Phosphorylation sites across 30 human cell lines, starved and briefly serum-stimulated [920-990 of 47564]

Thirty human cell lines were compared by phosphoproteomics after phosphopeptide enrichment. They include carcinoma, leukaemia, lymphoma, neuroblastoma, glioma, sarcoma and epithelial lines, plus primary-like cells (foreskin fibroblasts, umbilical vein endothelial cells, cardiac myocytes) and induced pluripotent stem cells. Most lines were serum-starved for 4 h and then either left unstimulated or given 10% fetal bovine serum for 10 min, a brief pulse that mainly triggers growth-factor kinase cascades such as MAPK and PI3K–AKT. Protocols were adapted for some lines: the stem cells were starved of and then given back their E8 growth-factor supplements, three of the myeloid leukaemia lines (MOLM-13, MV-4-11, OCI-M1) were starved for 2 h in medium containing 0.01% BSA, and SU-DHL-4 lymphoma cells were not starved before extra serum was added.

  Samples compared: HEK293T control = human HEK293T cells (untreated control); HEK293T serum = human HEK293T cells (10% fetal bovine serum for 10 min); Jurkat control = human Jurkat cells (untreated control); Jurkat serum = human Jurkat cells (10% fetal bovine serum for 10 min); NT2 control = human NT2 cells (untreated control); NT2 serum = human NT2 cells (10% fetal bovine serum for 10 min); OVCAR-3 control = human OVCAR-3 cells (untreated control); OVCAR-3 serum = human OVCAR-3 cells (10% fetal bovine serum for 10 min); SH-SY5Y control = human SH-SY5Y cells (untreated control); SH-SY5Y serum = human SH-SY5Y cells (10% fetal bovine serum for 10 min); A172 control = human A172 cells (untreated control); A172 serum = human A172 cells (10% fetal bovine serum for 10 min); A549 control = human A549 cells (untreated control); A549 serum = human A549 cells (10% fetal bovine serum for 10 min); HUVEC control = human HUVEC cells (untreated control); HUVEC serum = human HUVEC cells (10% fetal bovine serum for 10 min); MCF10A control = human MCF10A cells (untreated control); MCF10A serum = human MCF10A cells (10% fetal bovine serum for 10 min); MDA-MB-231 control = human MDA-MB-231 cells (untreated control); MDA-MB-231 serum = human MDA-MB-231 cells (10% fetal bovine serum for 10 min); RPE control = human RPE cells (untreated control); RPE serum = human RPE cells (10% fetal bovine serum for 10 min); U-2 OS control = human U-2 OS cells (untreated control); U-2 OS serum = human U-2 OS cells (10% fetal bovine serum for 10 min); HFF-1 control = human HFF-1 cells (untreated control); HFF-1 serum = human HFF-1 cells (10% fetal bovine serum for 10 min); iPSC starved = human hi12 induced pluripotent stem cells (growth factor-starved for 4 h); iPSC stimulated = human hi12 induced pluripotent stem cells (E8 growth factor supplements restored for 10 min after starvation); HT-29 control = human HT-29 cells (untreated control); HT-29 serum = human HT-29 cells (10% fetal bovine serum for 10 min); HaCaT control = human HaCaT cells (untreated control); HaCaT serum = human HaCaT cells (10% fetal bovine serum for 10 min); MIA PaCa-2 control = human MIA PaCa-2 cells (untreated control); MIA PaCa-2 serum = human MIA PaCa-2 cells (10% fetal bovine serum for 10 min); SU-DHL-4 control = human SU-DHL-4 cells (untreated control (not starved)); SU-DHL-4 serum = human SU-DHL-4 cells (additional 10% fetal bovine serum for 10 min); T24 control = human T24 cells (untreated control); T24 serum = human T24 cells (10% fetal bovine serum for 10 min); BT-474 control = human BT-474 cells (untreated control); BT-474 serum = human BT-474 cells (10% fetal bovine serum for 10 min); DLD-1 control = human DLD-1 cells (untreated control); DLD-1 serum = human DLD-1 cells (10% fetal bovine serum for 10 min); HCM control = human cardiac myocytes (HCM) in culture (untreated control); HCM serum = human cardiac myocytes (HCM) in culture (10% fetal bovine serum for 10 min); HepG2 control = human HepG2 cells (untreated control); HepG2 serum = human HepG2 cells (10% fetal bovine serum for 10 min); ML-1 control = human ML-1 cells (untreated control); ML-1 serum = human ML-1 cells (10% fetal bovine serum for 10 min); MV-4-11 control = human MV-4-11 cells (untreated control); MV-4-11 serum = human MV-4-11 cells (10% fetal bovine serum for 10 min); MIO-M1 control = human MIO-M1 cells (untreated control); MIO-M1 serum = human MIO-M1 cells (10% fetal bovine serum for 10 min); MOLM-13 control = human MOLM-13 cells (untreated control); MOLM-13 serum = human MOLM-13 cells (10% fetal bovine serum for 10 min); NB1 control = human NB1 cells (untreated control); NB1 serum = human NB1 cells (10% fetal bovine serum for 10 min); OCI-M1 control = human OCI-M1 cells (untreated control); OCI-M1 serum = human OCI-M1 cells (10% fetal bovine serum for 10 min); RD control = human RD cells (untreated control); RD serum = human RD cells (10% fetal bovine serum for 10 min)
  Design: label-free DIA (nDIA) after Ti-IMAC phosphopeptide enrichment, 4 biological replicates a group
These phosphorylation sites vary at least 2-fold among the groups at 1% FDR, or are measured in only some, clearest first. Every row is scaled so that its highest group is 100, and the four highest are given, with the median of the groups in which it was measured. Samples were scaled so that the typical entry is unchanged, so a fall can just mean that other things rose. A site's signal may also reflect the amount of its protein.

  DMTN S16 Dematin [Q08495] — HepG2 serum (100), HepG2 control (96), OCI-M1 serum (49), OCI-M1 control (41), median of 32 (3)
  HMOX1 S188 Heme oxygenase 1 [P09601] — HepG2 serum (100), HepG2 control (81), HCM serum (45), HCM control (44), median of 28 (2)
  ZC3H11A S290 Zinc finger CCCH domain-containing protein 11A [O75152] — DLD-1 serum (100), BT-474 serum (78), SU-DHL-4 serum (78), HaCaT serum (76), median of 60 (14)
  PLEKHG5 S903 Pleckstrin homology domain-containing family G member 5 [O94827] — HUVEC control (100), RPE control (74), HUVEC serum (67), HCM control (59), median of 38 (18)
  IRF2BPL T286 Probable E3 ubiquitin-protein ligase IRF2BPL [Q9H1B7] — RPE serum (100), RPE control (91), HFF-1 control (73), HFF-1 serum (56), median of 48 (14)
  NUP153 T699 Nuclear pore complex protein Nup153 [P49790] — SH-SY5Y control (100), HaCaT control (99), HEK293T control (92), NT2 control (90), median of 52 (7)
  FOSL2 S200 Fos-related antigen 2 [P15408] — MCF10A control (100), MCF10A serum (76), HaCaT control (60), HaCaT serum (59), median of 58 (25)
  SEC16A S122 Protein transport protein Sec16A [O15027] — HaCaT control (100), NB1 control (98), BT-474 control (67), BT-474 serum (56), median of 48 (16)
  SAV1 S36 Protein salvador homolog 1 [Q9H4B6] — HFF-1 serum (100), HFF-1 control (74), ML-1 control (58), HCM serum (52), median of 42 (12)
  AJUBA S230 LIM domain-containing protein ajuba [Q96IF1] — HepG2 serum (100), HepG2 control (82), MDA-MB-231 serum (68), MDA-MB-231 control (57), median of 40 (5)
  ARFGAP3 S428 ADP-ribosylation factor GTPase-activating protein 3 [Q9NP61] — HT-29 control (100), HT-29 serum (53), HEK293T control (46), HFF-1 control (26), median of 58 (5)
  NCOA5 S151 Nuclear receptor coactivator 5 [Q9HCD5] — MV-4-11 control (100), MV-4-11 serum (98), T24 serum (80), HaCaT serum (64), median of 42 (8)
  DEPTOR S235 DEP domain-containing mTOR-interacting protein [Q8TB45] — MV-4-11 serum (100), MV-4-11 control (81), MOLM-13 control (62), ML-1 control (62), median of 26 (10)
  MACF1 S1376 Microtubule-actin cross-linking factor 1, isoforms 1/2/3/4/5 [Q9UPN3] — MCF10A serum (100), U-2 OS serum (60), RPE serum (56), iPSC stimulated (53), median of 60 (13)
  ABL2 S915 Tyrosine-protein kinase ABL2 [P42684] — NB1 control (100), NB1 serum (56), MDA-MB-231 control (40), RD serum (37), median of 52 (6)
  TMEM102 S246 Transmembrane protein 102 [Q8N9M5] — T24 control (100), T24 serum (85), HaCaT serum (73), SU-DHL-4 control (70), median of 12 (55)
  ERBB2 S1100 Receptor tyrosine-protein kinase erbB-2 [P04626] — BT-474 control (100), BT-474 serum (74), iPSC starved (5), iPSC stimulated (3), median of 34 (<1)
  NFIX S361 Nuclear factor 1 X-type [Q14938] — HFF-1 control (100), HFF-1 serum (98), RPE control (93), MIO-M1 control (89), median of 56 (7)
  ZNF687 S433 Zinc finger protein 687 [Q8N1G0] — NT2 control (100), NT2 serum (85), iPSC stimulated (69), HepG2 serum (66), median of 58 (37)
  IMPDH1 S416 Inosine-5'-monophosphate dehydrogenase 1 [P20839] — HT-29 control (100), MV-4-11 control (94), HT-29 serum (92), MV-4-11 serum (85), median of 50 (22)
  APBB2 S123 Amyloid beta precursor protein binding family B member 2 [Q92870] — HUVEC serum (100), HUVEC control (70), MCF10A serum (54), U-2 OS serum (52), median of 54 (11)
  KMT2C S2811 Histone-lysine N-methyltransferase 2C [Q8NEZ4] — HEK293T control (100), HEK293T serum (85), BT-474 serum (77), BT-474 control (76), median of 48 (39)
  MAP2K2 S295 Dual specificity mitogen-activated protein kinase kinase 2 [P36507] — MIA PaCa-2 serum (100), MIA PaCa-2 control (79), MDA-MB-231 serum (37), RPE serum (33), median of 60 (8)
  NFIX S265 Nuclear factor 1 X-type [Q14938] — HFF-1 serum (100), MIO-M1 serum (89), RPE serum (61), HCM serum (58), median of 48 (5)
  NASP S497 Nuclear autoantigenic sperm protein [P49321] — NT2 serum (100), NT2 control (46), iPSC stimulated (44), iPSC starved (31), median of 42 (4)
  EEF1B2 S43 Elongation factor 1-beta [P24534] — DLD-1 control (100), DLD-1 serum (95), RD serum (90), RD control (72), median of 48 (7)
  POTEF S733 POTE ankyrin domain family member F [A5A3E0] — SU-DHL-4 control (100), SU-DHL-4 serum (65), MV-4-11 serum (45), MOLM-13 serum (31), median of 40 (4)
  PCIF1 S116 mRNA (2'-O-methyladenosine-N(6)-)-methyltransferase [Q9H4Z3] — HT-29 serum (100), HT-29 control (77), T24 serum (48), Jurkat control (47), median of 58 (11)
  SCAF1 S929 Splicing factor, arginine/serine-rich 19 [Q9H7N4] — OCI-M1 serum (100), OCI-M1 control (90), iPSC starved (40), HT-29 serum (39), median of 52 (3)
  EML4 T899 Echinoderm microtubule-associated protein-like 4 [Q9HC35] — RD serum (100), SH-SY5Y serum (78), HepG2 control (58), RD control (57), median of 50 (15)
  SCARF2 S653 Scavenger receptor class F member 2 [Q96GP6] — HFF-1 serum (100), MIO-M1 serum (81), MIO-M1 control (68), HFF-1 control (62), median of 38 (12)
  ARID5B S1002 AT-rich interactive domain-containing protein 5B [Q14865] — HFF-1 serum (100), HCM serum (67), HaCaT serum (46), RPE serum (40), median of 50 (4)
  SORBS3 S348 Vinexin [O60504] — HepG2 control (100), HepG2 serum (90), HFF-1 serum (73), HFF-1 control (70), median of 46 (2)
  SEPTIN9 S22 Septin-9 [Q9UHD8] — HT-29 control (100), HT-29 serum (37), BT-474 control (28), RPE control (20), median of 38 (2)
  CDK16 S110 Cyclin-dependent kinase 16 [Q00536] — MIA PaCa-2 serum (100), MIA PaCa-2 control (36), SU-DHL-4 serum (35), SU-DHL-4 control (35), median of 32 (7)
  SCRIB S1606 Protein scribble homolog [Q14160] — U-2 OS serum (100), MCF10A serum (72), RPE serum (64), U-2 OS control (54), median of 60 (28)
  NAV2 S1059 Neuron navigator 2 [Q8IVL1] — HepG2 control (100), RD control (98), HepG2 serum (96), RD serum (92), median of 42 (9)
  ABL2 T664 Tyrosine-protein kinase ABL2 [P42684] — A549 control (100), HEK293T control (55), HEK293T serum (52), A549 serum (31), median of 30 (<1)
  LEMD3 T209 Inner nuclear membrane protein Man1 [Q9Y2U8] — T24 control (100), HaCaT control (62), HaCaT serum (53), OVCAR-3 serum (47), median of 50 (18)
  ZNF106 T443 Zinc finger protein 106 [Q9H2Y7] — iPSC starved (100), iPSC stimulated (82), NT2 control (43), NT2 serum (39), median of 36 (12)
  BRSK2 S367 Serine/threonine-protein kinase BRSK2 [Q8IWQ3] — SH-SY5Y serum (100), SH-SY5Y control (87), NT2 control (87), NT2 serum (83), median of 36 (7)
  BIN2 S259 Bridging integrator 2 [Q9UBW5] — MV-4-11 serum (100), MOLM-13 control (92), MV-4-11 control (91), MOLM-13 serum (84), median of 10 (63)
  TSG101 T220 Tumor susceptibility gene 101 protein [Q99816] — HT-29 control (100), HT-29 serum (98), T24 serum (97), MIA PaCa-2 serum (77), median of 50 (6)
  NACA S1319 Nascent polypeptide-associated complex subunit alpha, muscle-specific form [E9PAV3] — RD control (100), RD serum (97), NB1 serum (20), NB1 control (18), median of 38 (<1)
  TIAM1 S726 Rho guanine nucleotide exchange factor TIAM1 [Q13009] — BT-474 control (100), NB1 control (82), MDA-MB-231 control (49), BT-474 serum (47), median of 40 (4)
  AJM1 S856 Apical junction component 1 homolog [C9J069] — A172 control (100), A172 serum (92), HepG2 control (89), HepG2 serum (89), median of 38 (7)
  TLN1 S467 Talin-1 [Q9Y490] — HCM serum (100), HFF-1 serum (55), HUVEC serum (18), HUVEC control (17), median of 30 (1)
  RGS3 S943 Regulator of G-protein signaling 3 [P49796] — SU-DHL-4 control (100), SU-DHL-4 serum (99), MCF10A control (76), RPE control (74), median of 50 (26)
  TNKS1BP1 S983 182 kDa tankyrase-1-binding protein [Q9C0C2] — HUVEC serum (100), iPSC stimulated (96), A172 serum (89), HFF-1 serum (75), median of 50 (17)
  SHANK2 S499 SH3 and multiple ankyrin repeat domains protein 2 [Q9UPX8] — A549 serum (100), BT-474 serum (93), BT-474 control (37), RPE serum (36), median of 34 (2)
  FLNA S394 Filamin-A [P21333] — HFF-1 control (100), HFF-1 serum (77), A172 serum (38), A172 control (36), median of 40 (11)
  RING1 S248 E3 ubiquitin-protein ligase RING1 [Q06587] — U-2 OS control (100), U-2 OS serum (95), MOLM-13 serum (88), MOLM-13 control (85), median of 60 (48)
  NFIC S339 Nuclear factor 1 C-type [P08651] — A172 serum (100), A172 control (93), HFF-1 control (80), HFF-1 serum (72), median of 58 (26)
  CAMSAP2 S1313 Calmodulin-regulated spectrin-associated protein 2 [Q08AD1] — HCM control (100), HFF-1 control (90), A172 control (77), HCM serum (74), median of 58 (26)
  TP53 S315 Cellular tumor antigen p53 [P04637] — MDA-MB-231 serum (100), MDA-MB-231 control (97), HEK293T control (58), HEK293T serum (54), median of 52 (3)
  F2R S418 Proteinase-activated receptor 1 [P25116] — MIO-M1 serum (100), HCM control (95), HUVEC control (91), ML-1 control (86), median of 48 (6)
  AKT3 S476 RAC-gamma serine/threonine-protein kinase [Q9Y243] — A172 serum (100), A172 control (85), HEK293T control (64), HEK293T serum (44), median of 28 (10)
  MKI67 S374 Proliferation marker protein Ki-67 [P46013] — HaCaT serum (100), SU-DHL-4 serum (93), SU-DHL-4 control (89), MIA PaCa-2 serum (59), median of 52 (3)
  CAMK1 T177 Calcium/calmodulin-dependent protein kinase type 1 [Q14012] — HUVEC control (100), HFF-1 control (97), HCM control (96), HFF-1 serum (89), median of 42 (36)
  RAB11FIP5 S395 Rab11 family-interacting protein 5 [Q9BXF6] — HFF-1 serum (100), MDA-MB-231 serum (70), RPE serum (63), HFF-1 control (58), median of 48 (10)
  CALU S69 Calumenin [O43852] — HepG2 control (100), HepG2 serum (99), HCM control (88), HCM serum (71), median of 42 (2)
  THOP1 S16 Thimet oligopeptidase [P52888] — MV-4-11 serum (100), MOLM-13 control (95), MV-4-11 control (86), HT-29 serum (79), median of 56 (29)
  ZNF462 S688 Zinc finger protein 462 [Q96JM2] — iPSC starved (100), iPSC stimulated (98), NT2 control (64), NT2 serum (58), median of 50 (8)
  UBAP2L S454 Ubiquitin-associated protein 2-like [Q14157] — NB1 control (100), NB1 serum (89), HCM serum (72), HCM control (68), median of 60 (39)
  ZC3H14 S665 Zinc finger CCCH domain-containing protein 14 [Q6PJT7] — MV-4-11 serum (100), MV-4-11 control (86), Jurkat control (67), Jurkat serum (64), median of 52 (18)
  CARD6 S119 Caspase recruitment domain-containing protein 6 [Q9BX69] — HCM serum (100), MCF10A serum (97), HUVEC serum (35), MCF10A control (32), median of 36 (3)
  PNP S142 Purine nucleoside phosphorylase [P00491] — OVCAR-3 control (100), OVCAR-3 serum (85), HT-29 serum (66), HT-29 control (60), median of 32 (2)
  RHBDD1 S291 Rhomboid-related protein 4 [Q8TEB9] — MCF10A serum (100), MCF10A control (95), HCM serum (30), HFF-1 serum (29), median of 58 (7)
  ARFIP2 S72 Arfaptin-2 [P53365] — DLD-1 serum (100), OVCAR-3 serum (66), MCF10A serum (55), HaCaT serum (51), median of 54 (12)
  SLC4A7 S242 Sodium bicarbonate cotransporter 3 [Q9Y6M7] — SU-DHL-4 control (100), SU-DHL-4 serum (88), MIA PaCa-2 control (23), HepG2 control (18), median of 60 (5)
  BCL11A S205 BCL11 transcription factor A [Q9H165] — SU-DHL-4 control (100), SU-DHL-4 serum (86), MOLM-13 serum (55), MOLM-13 control (52), median of 34 (12)